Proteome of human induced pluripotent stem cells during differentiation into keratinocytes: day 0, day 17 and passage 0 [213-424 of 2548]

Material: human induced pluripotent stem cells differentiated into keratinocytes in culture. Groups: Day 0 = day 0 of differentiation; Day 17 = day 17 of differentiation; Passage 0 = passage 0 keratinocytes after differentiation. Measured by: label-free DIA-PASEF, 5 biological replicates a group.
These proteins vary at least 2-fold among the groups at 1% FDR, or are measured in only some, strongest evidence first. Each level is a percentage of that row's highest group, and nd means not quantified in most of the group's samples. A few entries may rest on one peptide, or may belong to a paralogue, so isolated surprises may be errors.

| gene | protein name | Day 0 | Day 17 | Passage 0 |
| --- | --- | --- | --- | --- |
| MCM2 | DNA replication licensing factor MCM2 | 100 | 19 | 34 |
| IQGAP1 | Ras GTPase-activating-like protein IQGAP1 | 22 | 100 | 57 |
| MCM7 | DNA replication licensing factor MCM7 | 100 | 20 | 34 |
| TDRD7 | Tudor domain-containing protein 7 | 15 | 48 | 100 |
| UCHL1 | Ubiquitin carboxyl-terminal hydrolase isozyme L1 | 100 | 25 | 15 |
| QSER1 | Glutamine and serine-rich protein 1 | 100 | 19 | 28 |
| STAT1 | Signal transducer and activator of transcription 1-alpha/beta | 20 | 29 | 100 |
| PALM | Paralemmin-1 | 14 | 98 | 100 |
| NIBAN2 | Protein Niban 2 | 19 | 100 | 54 |
| MSH6 | DNA mismatch repair protein Msh6 | 100 | 26 | 23 |
| GALNT3 | Polypeptide N-acetylgalactosaminyltransferase 3 | 15 | 83 | 100 |
| APOBEC3C | DNA dC->dU-editing enzyme APOBEC-3C | 16 | 100 | 50 |
| RAB29 | Ras-related protein Rab-7L1 | 16 | 100 | 31 |
| EPHB2 | Ephrin type-B receptor 2 | 19 | 100 | 40 |
| PRKAA1 | 5'-AMP-activated protein kinase catalytic subunit alpha-1 | 19 | 81 | 100 |
| PLCD3 | 1-phosphatidylinositol 4,5-bisphosphate phosphodiesterase delta-3 | 19 | 70 | 100 |
| STAT6 | Signal transducer and activator of transcription 6 | 21 | 95 | 100 |
| MCM5 | DNA replication licensing factor MCM5 | 100 | 19 | 34 |
| ZNF281 | Zinc finger protein 281 | 100 | 14 | 30 |
| NUP210 | Nuclear pore membrane glycoprotein 210 | 100 | 88 | 19 |
| ESYT2 | Extended synaptotagmin-2 | 21 | 100 | 71 |
| CCDC22 | Coiled-coil domain-containing protein 22 | 23 | 100 | 94 |
| DHFR | Dihydrofolate reductase | 100 | 13 | 33 |
| SH3GLB2 | Endophilin-B2 | 21 | 100 | 38 |
| ACTN1 | Alpha-actinin-1 | 23 | 43 | 100 |
| CCDC88A | Girdin | 100 | 12 | 23 |
| KIF4A | Chromosome-associated kinesin KIF4A | 100 | 20 | 34 |
| PERP | p53 apoptosis effector related to PMP-22 | 17 | 89 | 100 |
| STAT2 | Signal transducer and activator of transcription 2 | 22 | 41 | 100 |
| SCML2 | Sex comb on midleg-like protein 2 | 100 | 17 | 22 |
| TAOK3 | Serine/threonine-protein kinase TAO3 | 18 | 100 | 80 |
| TAGLN | Transgelin | 13 | 40 | 100 |
| PDLIM2 | PDZ and LIM domain protein 2 | 15 | 100 | 64 |
| CLIP1 | CAP-Gly domain-containing linker protein 1 | 21 | 100 | 56 |
| PDLIM5 | PDZ and LIM domain protein 5 | 16 | 38 | 100 |
| KIF22 | Kinesin-like protein KIF22 | 100 | 14 | 24 |
| HDHD3 | Haloacid dehalogenase-like hydrolase domain-containing protein 3 | 18 | 100 | 34 |
| PYGL | Glycogen phosphorylase, liver form | 18 | 44 | 100 |
| KNOP1 | Lysine-rich nucleolar protein 1 | 100 | 18 | 36 |
| USP11 | Ubiquitin carboxyl-terminal hydrolase 11 | 100 | 30 | 19 |
| ENDOD1 | Endonuclease domain-containing 1 protein | 7 | 100 | 60 |
| RBPJ | Recombining binding protein suppressor of hairless | 100 | 25 | 18 |
| FANCI | Fanconi anemia group I protein | 100 | 19 | 33 |
| LRRC1 | Leucine-rich repeat-containing protein 1 | 20 | 100 | 37 |
| SMTN | Smoothelin | 21 | 16 | 100 |
| TIMELESS | Protein timeless homolog | 100 | 19 | 23 |
| EEA1 | Early endosome antigen 1 | 20 | 100 | 53 |
| LSM14B | Protein LSM14 homolog B | 100 | 18 | 41 |
| DAB2 | Disabled homolog 2 | 10 | 100 | 26 |
| OSBPL3 | Oxysterol-binding protein-related protein 3 | 23 | 96 | 100 |
| ZNF185 | Zinc finger protein 185 | 14 | 43 | 100 |
| BLVRA | Biliverdin reductase A | 57 | 18 | 100 |
| PARP12 | Protein mono-ADP-ribosyltransferase PARP12 | 19 | 25 | 100 |
| ING5 | Inhibitor of growth protein 5 | 100 | 19 | 16 |
| NHSL3 | NHS-like protein 3 | 19 | 54 | 100 |
| CAMK2D | Calcium/calmodulin-dependent protein kinase type II subunit delta | 20 | 100 | 49 |
| NOP53 | Ribosome biogenesis protein NOP53 | 100 | 19 | 31 |
| ANXA11 | Annexin A11 | 23 | 100 | 45 |
| PLXDC2 | Plexin domain-containing protein 2 | 19 | 100 | 23 |
| CHEK1 | Serine/threonine-protein kinase Chk1 | 100 | 12 | 25 |
| NASP | Nuclear autoantigenic sperm protein | 100 | 22 | 16 |
| SMARCD1 | SWI/SNF-related matrix-associated actin-dependent regulator of chromatin subfamily D member 1 | 100 | 30 | 25 |
| NEBL | Nebulette | 14 | 100 | 74 |
| NFKB1 | Nuclear factor NF-kappa-B p105 subunit | 14 | 82 | 100 |
| CDC20 | Cell division cycle protein 20 homolog | 100 | 15 | 25 |
| LGALS3BP | Galectin-3-binding protein | 20 | 71 | 100 |
| NIFK | MKI67 FHA domain-interacting nucleolar phosphoprotein | 100 | 23 | 45 |
| MSH2 | DNA mismatch repair protein Msh2 | 100 | 29 | 26 |
| TJP3 | Tight junction protein ZO-3 | 72 | 100 | 11 |
| B2M | Beta-2-microglobulin | 16 | 26 | 100 |
| F3 | Tissue factor | 14 | 76 | 100 |
| MEST | Mesoderm-specific transcript homolog protein | 16 | 100 | 48 |
| ATP1B1 | Sodium/potassium-transporting ATPase subunit beta-1 | 17 | 100 | 49 |
| PRIM1 | DNA primase small subunit | 100 | 17 | 28 |
| NUSAP1 | Nucleolar and spindle-associated protein 1 | 100 | 14 | 32 |
| TMEM263 | Transmembrane protein 263 | 15 | 83 | 100 |
| NFKB2 | Nuclear factor NF-kappa-B p100 subunit | 21 | 100 | 48 |
| SLC44A2 | Choline transporter-like protein 2 | 19 | 100 | 45 |
| MAZ | Myc-associated zinc finger protein | 100 | 25 | 27 |
| CKMT1A | Creatine kinase U-type, mitochondrial | 80 | 21 | 100 |
| LAMP2 | Lysosome-associated membrane glycoprotein 2 | 11 | 100 | 48 |
| ACSS3 | Acyl-CoA synthetase short-chain family member 3, mitochondrial | 45 | 100 | 24 |
| PARP4 | Protein mono-ADP-ribosyltransferase PARP4 | 21 | 60 | 100 |
| CEBPZ | CCAAT/enhancer-binding protein zeta | 100 | 23 | 35 |
| PDLIM1 | PDZ and LIM domain protein 1 | 17 | 92 | 100 |
| UTP20 | Small subunit processome component 20 homolog | 100 | 23 | 41 |
| MCM4 | DNA replication licensing factor MCM4 | 100 | 20 | 36 |
| CD59 | CD59 glycoprotein | 14 | 65 | 100 |
| AGTPBP1 | Cytosolic carboxypeptidase 1 | 100 | 24 | 26 |
| COA7 | Cytochrome c oxidase assembly factor 7 | 100 | 21 | 46 |
| PML | Protein PML | 26 | 47 | 100 |
| HELZ2 | 3'-5' exoribonuclease HELZ2 | 21 | 34 | 100 |
| MYO1D | Unconventional myosin-Id | 26 | 100 | 83 |
| PLS3 | Plastin-3 | 21 | 68 | 100 |
| EEF2K | Eukaryotic elongation factor 2 kinase | 44 | 23 | 100 |
| ME1 | NADP-dependent malic enzyme | 20 | 65 | 100 |
| EPB41 | Protein 4.1 | 100 | 69 | 24 |
| GPC1 | Glypican-1 | 19 | 45 | 100 |
| RPL22L1 | Ribosomal protein eL22-like | 81 | 18 | 100 |
| COPG1 | Coatomer subunit gamma-1 | 23 | 100 | 75 |
| CD151 | CD151 antigen | 21 | 58 | 100 |
| NUDT19 | Acyl-coenzyme A diphosphatase NUDT19 | 15 | 100 | 77 |
| CASP7 | Caspase-7 | 15 | 76 | 100 |
| SLC39A14 | Metal cation symporter ZIP14 | 100 | 17 | 45 |
| TMEM168 | Transmembrane protein 168 | 19 | 98 | 100 |
| SNTB2 | Beta-2-syntrophin | 28 | 72 | 100 |
| TIGAR | Fructose-2,6-bisphosphatase TIGAR | 22 | 40 | 100 |
| FBLIM1 | Filamin-binding LIM protein 1 | 15 | 49 | 100 |
| CDR2L | Cerebellar degeneration-related protein 2-like | 21 | 100 | 38 |
| TAP1 | Antigen peptide transporter 1 | 19 | 71 | 100 |
| TAP2 | Antigen peptide transporter 2 | 19 | 69 | 100 |
| WDR74 | WD repeat-containing protein 74 | 100 | 24 | 37 |
| LIG1 | DNA ligase 1 | 100 | 22 | 36 |
| MCM6 | DNA replication licensing factor MCM6 | 100 | 21 | 29 |
| CHD7 | Chromodomain-helicase-DNA-binding protein 7 | 100 | 23 | 17 |
| KLC3 | Kinesin light chain 3 | 17 | 70 | 100 |
| VAMP8 | Vesicle-associated membrane protein 8 | 17 | 100 | 95 |
| RPS6KA4 | Ribosomal protein S6 kinase alpha-4 | 23 | 100 | 81 |
| LNPEP | Leucyl-cystinyl aminopeptidase | 14 | 100 | 89 |
| NPC2 | NPC intracellular cholesterol transporter 2 | 24 | 100 | 21 |
| CUL7 | Cullin-7 | 26 | 100 | 83 |
| POLE | DNA polymerase epsilon catalytic subunit A | 100 | 26 | 36 |
| LAMA5 | Laminin subunit alpha-5 | 24 | 87 | 100 |
| SIAE | Sialate O-acetylesterase | 19 | 100 | 64 |
| NOP16 | Nucleolar protein 16 | 100 | 24 | 59 |
| HMGCL | Hydroxymethylglutaryl-CoA lyase, mitochondrial | 19 | 100 | 71 |
| SHFL | Shiftless antiviral inhibitor of ribosomal frameshifting protein | 18 | 31 | 100 |
| NEK7 | Serine/threonine-protein kinase Nek7 | 19 | 100 | 87 |
| GNL2 | Nucleolar GTP-binding protein 2 | 100 | 28 | 47 |
| CENPF | Centromere protein F | 100 | 18 | 37 |
| TAGLN2 | Transgelin-2 | 16 | 87 | 100 |
| NCAPG | Condensin complex subunit 3 | 100 | 24 | 50 |
| PIGG | GPI ethanolamine phosphate transferase 2, catalytic subunit | 26 | 100 | 84 |
| ARHGEF5 | Rho guanine nucleotide exchange factor 5 | 27 | 90 | 100 |
| TFB2M | Dimethyladenosine transferase 2, mitochondrial | 100 | 25 | 38 |
| UEVLD | Ubiquitin-conjugating enzyme E2 variant 3 | 25 | 85 | 100 |
| EPHA1 | Ephrin type-A receptor 1 | 100 | 33 | 24 |
| ADISSP | Adipose-secreted signaling protein | 100 | 21 | 43 |
| TRIM25 | E3 ubiquitin/ISG15 ligase TRIM25 | 23 | 38 | 100 |
| CMPK1 | UMP-CMP kinase | 25 | 98 | 100 |
| MYO1C | Unconventional myosin-Ic | 26 | 100 | 76 |
| SLK | STE20-like serine/threonine-protein kinase | 26 | 100 | 93 |
| GINS1 | DNA replication complex GINS protein PSF1 | 100 | 24 | 39 |
| NADSYN1 | Glutamine-dependent NAD(+) synthetase | 28 | 100 | 67 |
| GYG1 | Glycogenin-1 | 16 | 100 | 27 |
| FUT8 | Alpha-(1,6)-fucosyltransferase | 22 | 100 | 46 |
| CD109 | CD109 antigen | 20 | 47 | 100 |
| LAD1 | Ladinin-1 | 18 | 34 | 100 |
| DYNLT3 | Dynein light chain Tctex-type 3 | 18 | 73 | 100 |
| AFAP1 | Actin filament-associated protein 1 | 21 | 100 | 87 |
| HMGA2 | High mobility group protein HMGI-C | 19 | 93 | 100 |
| DDX52 | Probable ATP-dependent RNA helicase DDX52 | 100 | 26 | 37 |
| SPTBN2 | Spectrin beta chain, non-erythrocytic 2 | 21 | 100 | 44 |
| SCARB2 | Lysosome membrane protein 2 | 24 | 100 | 66 |
| RAB25 | Ras-related protein Rab-25 | 20 | 100 | 58 |
| EPS8L1 | Epidermal growth factor receptor kinase substrate 8-like protein 1 | 17 | 100 | 38 |
| CCNA2 | Cyclin-A2 | 100 | 17 | 30 |
| MAGI1 | Membrane-associated guanylate kinase, WW and PDZ domain-containing protein 1 | 100 | 47 | 25 |
| RAB5B | Ras-related protein Rab-5B | 22 | 100 | 59 |
| RETSAT | All-trans-retinol 13,14-reductase | 24 | 96 | 100 |
| YBX2 | Y-box-binding protein 2 | 100 | 29 | 17 |
| PKN1 | Serine/threonine-protein kinase N1 | 100 | 59 | 25 |
| SORT1 | Sortilin | 60 | 100 | 24 |
| CCDC86 | Coiled-coil domain-containing protein 86 | 100 | 24 | 52 |
| CIP2A | Protein CIP2A | 100 | 25 | 41 |
| SEC23A | Protein transport protein Sec23A | 26 | 100 | 85 |
| ZNF93 | Zinc finger protein 93 | 100 | 21 | 21 |
| KCTD21 | BTB/POZ domain-containing protein KCTD21 | 21 | 100 | 90 |
| PLOD1 | Procollagen-lysine,2-oxoglutarate 5-dioxygenase 1 | 26 | 86 | 100 |
| PDCD11 | Protein RRP5 homolog | 100 | 28 | 42 |
| KRT16 | Keratin, type I cytoskeletal 16 | 14 | 17 | 100 |
| TUSC3 | Dolichyl-diphosphooligosaccharide--protein glycosyltransferase subunit TUSC3 | 21 | 100 | 50 |
| ALAD | Delta-aminolevulinic acid dehydratase | 22 | 100 | 51 |
| RDX | Radixin | 26 | 100 | 70 |
| TRIM24 | Transcription intermediary factor 1-alpha | 100 | 37 | 24 |
| SMC2 | Structural maintenance of chromosomes protein 2 | 100 | 27 | 43 |
| FZD2 | Frizzled-2 | 100 | 27 | 15 |
| PPAT | Amidophosphoribosyltransferase | 100 | 28 | 21 |
| CMSS1 | Protein CMSS1 | 100 | 20 | 23 |
| CAPN1 | Calpain-1 catalytic subunit | 22 | 100 | 79 |
| PLXNB2 | Plexin-B2 | 27 | 100 | 80 |
| PES1 | Pescadillo homolog | 100 | 27 | 44 |
| SLX9 | Ribosome biogenesis protein SLX9 homolog | 100 | 16 | 29 |
| ZNF532 | Zinc finger protein 532 | 100 | 25 | 36 |
| GNL3 | Guanine nucleotide-binding protein-like 3 | 100 | 27 | 31 |
| PSMB8 | Proteasome subunit beta type-8 | 23 | 78 | 100 |
| ZMYM2 | Zinc finger MYM-type protein 2 | 100 | 28 | 28 |
| FARP1 | FERM, ARHGEF and pleckstrin domain-containing protein 1 | 29 | 87 | 100 |
| CPVL | Probable serine carboxypeptidase CPVL | 38 | 100 | 24 |
| PHLDB2 | Pleckstrin homology-like domain family B member 2 | 25 | 39 | 100 |
| CDC123 | Translation initiation factor eIF2 assembly protein | 100 | 29 | 48 |
| EPM2AIP1 | EPM2A-interacting protein 1 | 24 | 100 | 94 |
| EHD1 | EH domain-containing protein 1 | 25 | 100 | 86 |
| FADS1 | Acyl-CoA (8-3)-desaturase | 100 | 22 | 39 |
| DUSP3 | Dual specificity protein phosphatase 3 | 24 | 100 | 64 |
| GLT8D1 | Glycosyltransferase 8 domain-containing protein 1 | 21 | 100 | 32 |
| TOP2A | DNA topoisomerase 2-alpha | 100 | 25 | 32 |
| MYADM | Myeloid-associated differentiation marker | 18 | 100 | 41 |
| STK17B | Serine/threonine-protein kinase 17B | 20 | 62 | 100 |
| ARHGAP1 | Rho GTPase-activating protein 1 | 29 | 72 | 100 |
| NNT | NAD(P) transhydrogenase, mitochondrial | 27 | 100 | 95 |
| FHL2 | Four and a half LIM domains protein 2 | 21 | 31 | 100 |
| Q6ZSR9 | Uncharacterized protein FLJ45252 | 22 | 65 | 100 |
| NSA2 | Ribosome biogenesis protein NSA2 homolog | 100 | 24 | 55 |
| TMEM109 | Voltage-gated monoatomic cation channel TMEM109 | 16 | 100 | 46 |
| NBEAL2 | Neurobeachin-like protein 2 | 23 | 100 | 48 |
| ADAM9 | Disintegrin and metalloproteinase domain-containing protein 9 | 21 | 94 | 100 |
| TYMS | Thymidylate synthase | 100 | 19 | 18 |
| NOPCHAP1 | NOP protein chaperone 1 | 100 | 17 | 32 |
| BICD2 | Protein bicaudal D homolog 2 | 28 | 89 | 100 |
| PWWP2A | PWWP domain-containing protein 2A | 100 | 18 | 35 |
| SPARC | SPARC | 23 | 100 | 97 |